Proteome of human PANC-1 pancreatic cancer cells, pancreatic stellate cells and their co-culture [1-342 of 684]

Pancreatic stellate cells are fibroblast-like stromal cells that, once activated, adopt a myofibroblast phenotype and support the growth and drug resistance of pancreatic ductal adenocarcinoma. Here, untreated PANC-1 cancer cells and stellate cells were grown alone or together in co-culture, and whole-cell protein from each was digested with trypsin for label-free quantification. The co-culture is a mixed population of both cell types.

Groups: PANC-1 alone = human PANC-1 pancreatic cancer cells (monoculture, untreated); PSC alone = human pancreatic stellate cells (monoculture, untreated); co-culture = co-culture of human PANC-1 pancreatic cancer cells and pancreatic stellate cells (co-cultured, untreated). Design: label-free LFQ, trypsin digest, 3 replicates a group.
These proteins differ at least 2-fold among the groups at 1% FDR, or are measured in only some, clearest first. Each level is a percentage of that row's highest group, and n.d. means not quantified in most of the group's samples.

gene,description,PANC-1 alone,PSC alone,co-culture
CALD1,Caldesmon,<1,100,19
FLNC,Filamin-C,<1,100,24
KRT19,"Keratin, type I cytoskeletal 19",100,<1,83
RAD50,DNA repair protein RAD50,100,<1,88
KRT8,"Keratin, type II cytoskeletal 8",100,2,88
GMPS,GMP synthase [glutamine-hydrolyzing],100,2,87
NEXN,Nexilin,1,100,16
MATR3,Matrin-3,100,4,80
RUVBL2,RuvB-like 2,96,4,100
PARP1,Poly [ADP-ribose] polymerase 1,100,4,85
LUC7L2,Putative RNA-binding protein Luc7-like 2,100,4,79
AKAP12,A-kinase anchor protein 12,100,4,84
PDCD5,Programmed cell death protein 5,100,3,92
GART,Trifunctional purine biosynthetic protein adenosine-3,100,5,87
UBA2,SUMO-activating enzyme subunit 2,100,4,68
NASP,Nuclear autoantigenic sperm protein,100,5,83
HMGB3,High mobility group protein B3,100,3,67
HADHB,"Trifunctional enzyme subunit beta, mitochondrial",100,4,86
LRPPRC,"Leucine-rich PPR motif-containing protein, mitochondrial",100,2,80
PCBP1,Poly(rC)-binding protein 1,100,3,73
EHD1,EH domain-containing protein 1,100,4,82
PDLIM4,PDZ and LIM domain protein 4,3,100,20
KRT18,"Keratin, type I cytoskeletal 18",100,6,85
PSMD11,26S proteasome non-ATPase regulatory subunit 11,77,2,100
GLRX,Glutaredoxin-1,5,100,14
TGFB1I1,Transforming growth factor beta-1-induced transcript 1 protein,4,100,25
DTYMK,Thymidylate kinase,100,4,82
EPB41L2,Band 4.1-like protein 2,97,6,100
EIF4A1,Eukaryotic initiation factor 4A-I,100,6,90
GLRX3,Glutaredoxin-3,100,4,88
ECH1,"Delta(3,5)-Delta(2,4)-dienoyl-CoA isomerase, mitochondrial",100,4,81
SWAP70,Switch-associated protein 70,100,4,74
ACAT2,"Acetyl-CoA acetyltransferase, cytosolic",100,4,81
EIF3C/EIF3CL,Eukaryotic translation initiation factor 3 subunit C,100,5,86
ACADM,"Medium-chain specific acyl-CoA dehydrogenase, mitochondrial",100,6,81
CHORDC1,Cysteine and histidine-rich domain-containing protein 1,100,5,97
PAICS,Bifunctional phosphoribosylaminoimidazole carboxylase/phosphoribosylaminoimidazole succinocarboxamide synthetase,100,5,82
P4HA2,Prolyl 4-hydroxylase subunit alpha-2,7,100,26
CSRP1,Cysteine and glycine-rich protein 1,7,100,14
NOLC1,Nucleolar and coiled-body phosphoprotein 1,67,4,100
LXN,Latexin,100,7,73
PAPSS2,Bifunctional 3'-phosphoadenosine 5'-phosphosulfate synthase 2,8,100,26
CNN3,Calponin-3,8,100,25
TRIM25,E3 ubiquitin/ISG15 ligase TRIM25,100,7,92
RPL7A,Large ribosomal subunit protein eL8,8,100,10
TPR,Nucleoprotein TPR,100,8,92
PDLIM2,PDZ and LIM domain protein 2,5,100,30
METAP2,Methionine aminopeptidase 2,100,9,89
CSRP2,Cysteine and glycine-rich protein 2,n.d.,100,6
RPL13,Large ribosomal subunit protein eL13,8,100,13
MYDGF,Myeloid-derived growth factor,8,100,14
TPM1,Tropomyosin alpha-1 chain,10,100,41
CKAP5,Cytoskeleton-associated protein 5,100,5,80
EIF4G1,Eukaryotic translation initiation factor 4 gamma 1,100,6,81
RPL35,Large ribosomal subunit protein uL29,10,100,9
LAMB1,Laminin subunit beta-1,6,100,21
MYH10,Myosin-10,11,100,30
PDLIM5,PDZ and LIM domain protein 5,9,100,23
RPL37A,Large ribosomal subunit protein eL43,9,100,10
RPL34,Large ribosomal subunit protein eL34,5,100,7
EIF3B,Eukaryotic translation initiation factor 3 subunit B,100,10,90
PPM1G,Protein phosphatase 1G,100,7,89
RPL12,Large ribosomal subunit protein uL11,11,100,14
CCT2,T-complex protein 1 subunit beta,100,10,68
HEBP1,Heme-binding protein 1,8,100,16
CCT3,T-complex protein 1 subunit gamma,100,10,81
EIF3H,Eukaryotic translation initiation factor 3 subunit H,100,7,85
RPL17,Large ribosomal subunit protein uL22,11,100,11
RPL36,Large ribosomal subunit protein eL36,6,100,8
RPL32,Large ribosomal subunit protein eL32,11,100,12
HNRNPF,Heterogeneous nuclear ribonucleoprotein F,100,7,88
ABCF1,ATP-binding cassette sub-family F member 1,100,5,88
RPL39P5/RPL39,Putative ribosomal protein eL39-like 5,5,100,n.d.
PCNA,Proliferating cell nuclear antigen,100,12,77
DCTN1,Dynactin subunit 1,100,10,90
GSPT1,Eukaryotic peptide chain release factor GTP-binding subunit ERF3A,100,13,91
FKBP9,Peptidyl-prolyl cis-trans isomerase FKBP9,13,100,35
RBBP7,Histone-binding protein RBBP7,100,10,82
TES,Testin,100,6,78
RPL8,Large ribosomal subunit protein uL2,10,100,10
PYGB,"Glycogen phosphorylase, brain form",100,5,65
SERPINH1,Serpin H1,13,100,51
RPL3,Large ribosomal subunit protein uL3,11,100,13
NPEPPS,Puromycin-sensitive aminopeptidase,92,9,100
RPL21,Large ribosomal subunit protein eL21,7,100,8
RPL29,Large ribosomal subunit protein eL29,10,100,11
EIF3A,Eukaryotic translation initiation factor 3 subunit A,100,9,74
RPL18A,Large ribosomal subunit protein eL20,8,100,8
S100A13,Protein S100-A13,12,100,19
DDX17,Probable ATP-dependent RNA helicase DDX17,100,12,99
RPL30,Large ribosomal subunit protein eL30,13,100,13
PSMC2,26S proteasome regulatory subunit 7,100,14,91
RPL36AL,Ribosomal protein eL42-like,9,100,13
CD44,CD44 antigen,100,13,82
TCP1,T-complex protein 1 subunit alpha,100,11,72
RRBP1,Ribosome-binding protein 1,13,100,26
PSMC4,26S proteasome regulatory subunit 6B,100,11,85
DARS1,"Aspartate--tRNA ligase, cytoplasmic",100,11,84
LMO7,LIM domain only protein 7,4,100,41
NSUN2,RNA cytosine C(5)-methyltransferase NSUN2,100,9,85
OLA1,Obg-like ATPase 1,100,10,87
MAT2A,S-adenosylmethionine synthase isoform type-2,100,15,85
RPL28,Large ribosomal subunit protein eL28,11,100,12
EIF5B,Eukaryotic translation initiation factor 5B,95,7,100
MTHFD1,"C-1-tetrahydrofolate synthase, cytoplasmic",100,8,82
FAU,Ubiquitin-like FUBI-ribosomal protein eS30 fusion protein,11,100,14
CTSB,Cathepsin B,16,100,32
DDX39B,Spliceosome RNA helicase DDX39B,100,12,79
RPL14,Large ribosomal subunit protein eL14,13,100,14
RPL35A,Large ribosomal subunit protein eL33,13,100,18
RPL24,Large ribosomal subunit protein eL24,18,100,14
CLIC4,Chloride intracellular channel protein 4,16,100,32
COL1A2,Collagen alpha-2(I) chain,n.d.,100,14
PDLIM7,PDZ and LIM domain protein 7,14,100,29
SDF4,45 kDa calcium-binding protein,14,100,27
RPS24,Small ribosomal subunit protein eS24,15,100,14
RPL18,Large ribosomal subunit protein eL18,10,100,11
PRKDC,DNA-dependent protein kinase catalytic subunit,90,6,100
MT2A,Metallothionein-2,14,100,21
ZYX,Zyxin,13,100,25
TPM4,Tropomyosin alpha-4 chain,15,100,49
NQO1,NAD(P)H dehydrogenase [quinone] 1,n.d.,100,11
XRCC6,X-ray repair cross-complementing protein 6,100,15,82
DECR1,"2,4-dienoyl-CoA reductase [(3E)-enoyl-CoA-producing], mitochondrial",96,11,100
C1orf198,Uncharacterized protein C1orf198,n.d.,100,15
AKR1A1,Aldo-keto reductase family 1 member A1,100,12,85
RPL26,Large ribosomal subunit protein uL24,14,100,14
RPS19,Small ribosomal subunit protein eS19,18,100,20
CKB,Creatine kinase B-type,100,17,78
HSPH1,Heat shock protein 105 kDa,100,17,98
RPL5,Large ribosomal subunit protein uL18,14,100,19
TARS1,"Threonine--tRNA ligase 1, cytoplasmic",100,10,96
DPYSL3,Dihydropyrimidinase-related protein 3,n.d.,100,14
ACTG1,"Actin, cytoplasmic 2",20,100,27
RPL11,Large ribosomal subunit protein uL5,16,100,20
RPL27A,Large ribosomal subunit protein uL15,16,100,17
RPS29,Small ribosomal subunit protein uS14,14,100,16
CALU,Calumenin,16,100,35
CCN2,CCN family member 2,n.d.,100,16
RUVBL1,RuvB-like 1,100,18,89
LASP1,LIM and SH3 domain protein 1,19,100,35
SNX3,Sorting nexin-3,100,11,67
MCTS1/MCTS2,Malignant T-cell-amplified sequence 1,100,13,86
THBS1,Thrombospondin-1,n.d.,100,15
CAVIN3,Caveolae-associated protein 3,15,100,35
DDAH1,"N(G),N(G)-dimethylarginine dimethylaminohydrolase 1",100,12,87
RPL31,Large ribosomal subunit protein eL31,13,100,13
RPL10A,Large ribosomal subunit protein uL1,10,100,19
FHL1,Four and a half LIM domains protein 1,18,100,24
RPL7,Large ribosomal subunit protein uL30,17,100,20
RPS21,Small ribosomal subunit protein eS21,17,100,16
CORO1C,Coronin-1C,21,100,31
MACF1,"Microtubule-actin cross-linking factor 1, isoforms 1/2/3/4/5",100,14,94
SMS,Spermine synthase,100,17,83
CNDP2,Cytosolic non-specific dipeptidase,100,10,84
CCT7,T-complex protein 1 subunit eta,100,12,76
BLVRA,Biliverdin reductase A,100,12,93
P4HA1,Prolyl 4-hydroxylase subunit alpha-1,20,100,30
FN1,Fibronectin,n.d.,100,14
SNX2,Sorting nexin-2,100,13,80
RPS23,Small ribosomal subunit protein uS12,18,100,22
DAZAP1,DAZ-associated protein 1,94,9,100
RPL13A/RPL13AP3,Large ribosomal subunit protein uL13,16,100,19
PALLD,Palladin,n.d.,100,15
HSP90AB1,Heat shock protein HSP 90-beta,100,18,91
COPB1,Coatomer subunit beta,100,12,98
MAP1B,Microtubule-associated protein 1B,21,100,38
PGD,"6-phosphogluconate dehydrogenase, decarboxylating",100,19,79
RAI14,Ankycorbin,n.d.,100,15
CCT8,T-complex protein 1 subunit theta,100,13,77
GRHPR,Glyoxylate reductase/hydroxypyruvate reductase,100,19,89
RPA1,Replication protein A 70 kDa DNA-binding subunit,100,8,99
RPL27,Large ribosomal subunit protein eL27,16,100,23
RPL15,Large ribosomal subunit protein eL15,14,100,28
FGF2,Fibroblast growth factor 2,n.d.,100,14
IMPDH2,Inosine-5'-monophosphate dehydrogenase 2,100,21,81
UBAP2L,Ubiquitin-associated protein 2-like,92,15,100
NSFL1C,NSFL1 cofactor p47,100,16,87
HADHA,"Trifunctional enzyme subunit alpha, mitochondrial",100,10,74
PXN,Paxillin,100,15,85
RPS8,Small ribosomal subunit protein eS8,20,100,22
AIMP2,Aminoacyl tRNA synthase complex-interacting multifunctional protein 2,100,20,85
FTL,Ferritin light chain,12,100,44
CIRBP,Cold-inducible RNA-binding protein,19,100,26
ANP32A,Acidic leucine-rich nuclear phosphoprotein 32 family member A,100,19,84
RPL4,Large ribosomal subunit protein uL4,22,100,21
RARS1,"Arginine--tRNA ligase, cytoplasmic",100,15,92
SLK,STE20-like serine/threonine-protein kinase,55,12,100
CCT4,T-complex protein 1 subunit delta,100,20,79
UCHL1,Ubiquitin carboxyl-terminal hydrolase isozyme L1,n.d.,100,20
FBLIM1,Filamin-binding LIM protein 1,n.d.,100,19
PSMD1,26S proteasome non-ATPase regulatory subunit 1,97,14,100
HNRNPA0,Heterogeneous nuclear ribonucleoprotein A0,84,20,100
ZNRD2,Protein ZNRD2,100,19,86
PLS3,Plastin-3,24,100,38
EIF3D,Eukaryotic translation initiation factor 3 subunit D,100,17,88
CCT5,T-complex protein 1 subunit epsilon,100,18,73
PALM2AKAP2,PALM2-AKAP2 fusion protein,16,100,47
FABP5,Fatty acid-binding protein 5,100,19,95
IGFBP7,Insulin-like growth factor-binding protein 7,n.d.,100,17
SCP2,Sterol carrier protein 2,22,100,33
KRT7,"Keratin, type II cytoskeletal 7",n.d.,100,16
XRCC5,X-ray repair cross-complementing protein 5,100,13,85
RPS3A,Small ribosomal subunit protein eS1,24,100,28
LGALS1,Galectin-1,19,100,26
LTA4H,Leukotriene A-4 hydrolase,100,16,100
RPL9,Large ribosomal subunit protein uL6,17,100,25
SF3A1,Splicing factor 3A subunit 1,100,14,66
FAM136A,Protein FAM136A,100,17,61
ZC3H15,Zinc finger CCCH domain-containing protein 15,100,13,94
DPYSL2,Dihydropyrimidinase-related protein 2,25,100,34
CTSZ,Cathepsin Z,20,100,31
RPL10/RPL10L,Large ribosomal subunit protein uL16,23,100,22
RPL6,Large ribosomal subunit protein eL6,17,100,22
CCT6A,T-complex protein 1 subunit zeta,100,25,82
PSMC6,26S proteasome regulatory subunit 10B,100,17,76
RPL19,Large ribosomal subunit protein eL19,22,100,24
ALDOC,Fructose-bisphosphate aldolase C,25,100,18
MAP1A,Microtubule-associated protein 1A,n.d.,100,20
STUB1,E3 ubiquitin-protein ligase CHIP,100,19,72
KHDRBS1,"KH domain-containing, RNA-binding, signal transduction-associated protein 1",100,20,77
HNRNPK,Heterogeneous nuclear ribonucleoprotein K,100,24,82
HSP90AA1,Heat shock protein HSP 90-alpha,100,25,88
WDR1,WD repeat-containing protein 1,20,100,33
TNS3,Tensin-3,100,22,56
PPP1R18,Phostensin,21,100,27
JPT2,Jupiter microtubule associated homolog 2,100,27,88
NONO,Non-POU domain-containing octamer-binding protein,100,27,89
SAE1,SUMO-activating enzyme subunit 1,100,26,85
SEC23A,Protein transport protein Sec23A,25,100,29
RPL38,Large ribosomal subunit protein eL38,26,100,29
MIF,Macrophage migration inhibitory factor,20,100,19
MYL9,Myosin regulatory light polypeptide 9,16,100,66
CD2AP,CD2-associated protein,100,17,57
REXO2,"Oligoribonuclease, mitochondrial",26,100,29
RPS12,Small ribosomal subunit protein eS12,29,100,32
RPLP1,Large ribosomal subunit protein P1,24,100,27
PGP,Glycerol-3-phosphate phosphatase,100,21,83
CAVIN1,Caveolae-associated protein 1,24,100,33
SNRNP70,U1 small nuclear ribonucleoprotein 70 kDa,100,19,77
SFPQ,"Splicing factor, proline- and glutamine-rich",100,21,78
SH3BGRL3,SH3 domain-binding glutamic acid-rich-like protein 3,22,100,33
HSPD1,"60 kDa heat shock protein, mitochondrial",100,30,85
RPS18,Small ribosomal subunit protein uS13,28,100,28
FXR1,RNA-binding protein FXR1,100,19,97
EHD2,EH domain-containing protein 2,23,100,70
RPL23A,Large ribosomal subunit protein uL23,24,100,24
RSU1,Ras suppressor protein 1,26,100,34
AHNAK2,Protein AHNAK2,100,13,82
ALDH1B1,"Aldehyde dehydrogenase X, mitochondrial",23,100,35
SF1,Splicing factor 1,100,26,84
PHF6,PHD finger protein 6,100,18,72
LRRFIP1,Leucine-rich repeat flightless-interacting protein 1,100,17,94
MAP4,Microtubule-associated protein 4,31,100,38
UFC1,Ubiquitin-fold modifier-conjugating enzyme 1,100,19,81
RPS20,Small ribosomal subunit protein uS10,27,100,32
LPP,Lipoma-preferred partner,21,100,28
LARS1,"Leucine--tRNA ligase, cytoplasmic",100,17,94
PSMB1,Proteasome subunit beta type-1,100,16,95
G6PD,Glucose-6-phosphate 1-dehydrogenase,100,30,78
PFN1,Profilin-1,26,100,27
RPS26/RPS26P11,Small ribosomal subunit protein eS26,24,100,27
TUBB,Tubulin beta chain,100,26,71
CRYAB,Alpha-crystallin B chain,n.d.,100,23
RCN1,Reticulocalbin-1,26,100,36
RPL22,Large ribosomal subunit protein eL22,24,100,30
HSPB7,Heat shock protein beta-7,n.d.,100,24
RPS6,Small ribosomal subunit protein eS6,26,100,31
COL1A1,Collagen alpha-1(I) chain,n.d.,100,19
BTF3,Transcription factor BTF3,100,27,78
MANF,Mesencephalic astrocyte-derived neurotrophic factor,28,100,39
FHL2,Four and a half LIM domains protein 2,30,100,45
SEPTIN11,Septin-11,23,100,33
ANXA1,Annexin A1,32,100,48
PSMC5,26S proteasome regulatory subunit 8,100,26,100
FTH1,Ferritin heavy chain,25,100,38
RPS25,Small ribosomal subunit protein eS25,23,100,30
GBE1,"1,4-alpha-glucan-branching enzyme",25,100,47
VTA1,Vacuolar protein sorting-associated protein VTA1 homolog,100,21,90
PLOD2,"Procollagen-lysine,2-oxoglutarate 5-dioxygenase 2",100,11,96
IDH3A,"Isocitrate dehydrogenase [NAD] subunit alpha, mitochondrial",100,21,95
ATIC,Bifunctional purine biosynthesis protein ATIC,100,28,92
DNASE2,Deoxyribonuclease-2-alpha,25,100,23
RBM14,RNA-binding protein 14,100,23,93
LIMA1,LIM domain and actin-binding protein 1,32,100,39
TXNDC5,Thioredoxin domain-containing protein 5,31,100,40
NAA15,"N-alpha-acetyltransferase 15, NatA auxiliary subunit",100,17,98
PFDN2,Prefoldin subunit 2,100,30,95
AK1,Adenylate kinase isoenzyme 1,30,100,41
LAMC1,Laminin subunit gamma-1,16,100,35
OPTN,Optineurin,28,100,38
PDIA3,Protein disulfide-isomerase A3,35,100,40
SBDS,Ribosome maturation protein SBDS,32,100,43
MARCKS,Myristoylated alanine-rich C-kinase substrate,18,100,30
MAPRE2,Microtubule-associated protein RP/EB family member 2,20,100,25
PPIB,Peptidyl-prolyl cis-trans isomerase B,31,100,47
HDGF,Hepatoma-derived growth factor,100,16,96
CTSL,Procathepsin L,23,100,24
HYOU1,Hypoxia up-regulated protein 1,100,18,96
PDIA5,Protein disulfide-isomerase A5,30,100,38
TUBB4B,Tubulin beta-4B chain,100,27,61
IDH2,"Isocitrate dehydrogenase [NADP], mitochondrial",100,12,90
SF3A3,Splicing factor 3A subunit 3,100,22,67
RPS16,Small ribosomal subunit protein uS9,33,100,35
RPS11,Small ribosomal subunit protein uS17,29,100,31
PPIH,Peptidyl-prolyl cis-trans isomerase H,100,19,81
RCN3,Reticulocalbin-3,n.d.,100,26
CALR,Calreticulin,36,100,39
EIF4B,Eukaryotic translation initiation factor 4B,100,22,90
VASP,Vasodilator-stimulated phosphoprotein,32,100,45
LMCD1,LIM and cysteine-rich domains protein 1,32,100,46
TNS1,Tensin-1,n.d.,100,21
GSN,Gelsolin,33,100,43
FLNA,Filamin-A,35,100,53
CTSD,Cathepsin D,100,33,83
FSTL1,Follistatin-related protein 1,n.d.,100,26
VARS1,Valine--tRNA ligase,100,22,84
SNRPD2,Small nuclear ribonucleoprotein Sm D2,100,29,88
SERPINB1,Leukocyte elastase inhibitor,100,14,88
SPARC,SPARC,n.d.,100,30
NANS,N-acetylneuraminate-9-phosphate synthase,30,100,36
EEA1,Early endosome antigen 1,33,100,44
CNN2,Calponin-2,31,100,38
CNN1,Calponin-1,n.d.,100,41
CHMP2B,Charged multivesicular body protein 2b,24,100,33
GNS,N-acetylglucosamine-6-sulfatase,36,100,42
CAP2,Adenylyl cyclase-associated protein 2,26,100,30
RPS17,Small ribosomal subunit protein eS17,30,100,29
TCOF1,Treacle protein,78,20,100
SPAG9,C-Jun-amino-terminal kinase-interacting protein 4,100,31,78
GOT1,"Aspartate aminotransferase, cytoplasmic",81,21,100
BLVRB,Flavin reductase (NADPH),25,100,27
HNRNPUL1,Heterogeneous nuclear ribonucleoprotein U-like protein 1,100,24,91
RPA3,Replication protein A 14 kDa subunit,100,28,71
CARS1,"Cysteine--tRNA ligase, cytoplasmic",100,29,96
ARPC1B,Actin-related protein 2/3 complex subunit 1B,36,100,42
AK2,"Adenylate kinase 2, mitochondrial",100,35,91
PFDN6,Prefoldin subunit 6,100,21,81
MAT2B,Methionine adenosyltransferase 2 subunit beta,100,28,80
RPL37,Large ribosomal subunit protein eL37,17,100,19
UBA1,Ubiquitin-like modifier-activating enzyme 1,100,36,98
HNRNPM,Heterogeneous nuclear ribonucleoprotein M,100,38,78

Caldesmon, filamin-C, nexilin, PDLIM4 and TGFB1I1, contractile and focal-adhesion proteins typical of activated stellate cells, peak in the stellate monoculture. PANC-1 cells instead lead in the epithelial keratins KRT8, KRT18 and KRT19 and in nucleotide-synthesis enzymes such as GMPS, GART and DTYMK. The co-culture tracks PANC-1 closely, with stellate markers at roughly a fifth of their monoculture level, so it appears dominated by cancer cells; fewer proteins were detected in stellate samples, which may inflate the apparent levels of very abundant proteins such as ribosomal subunits there.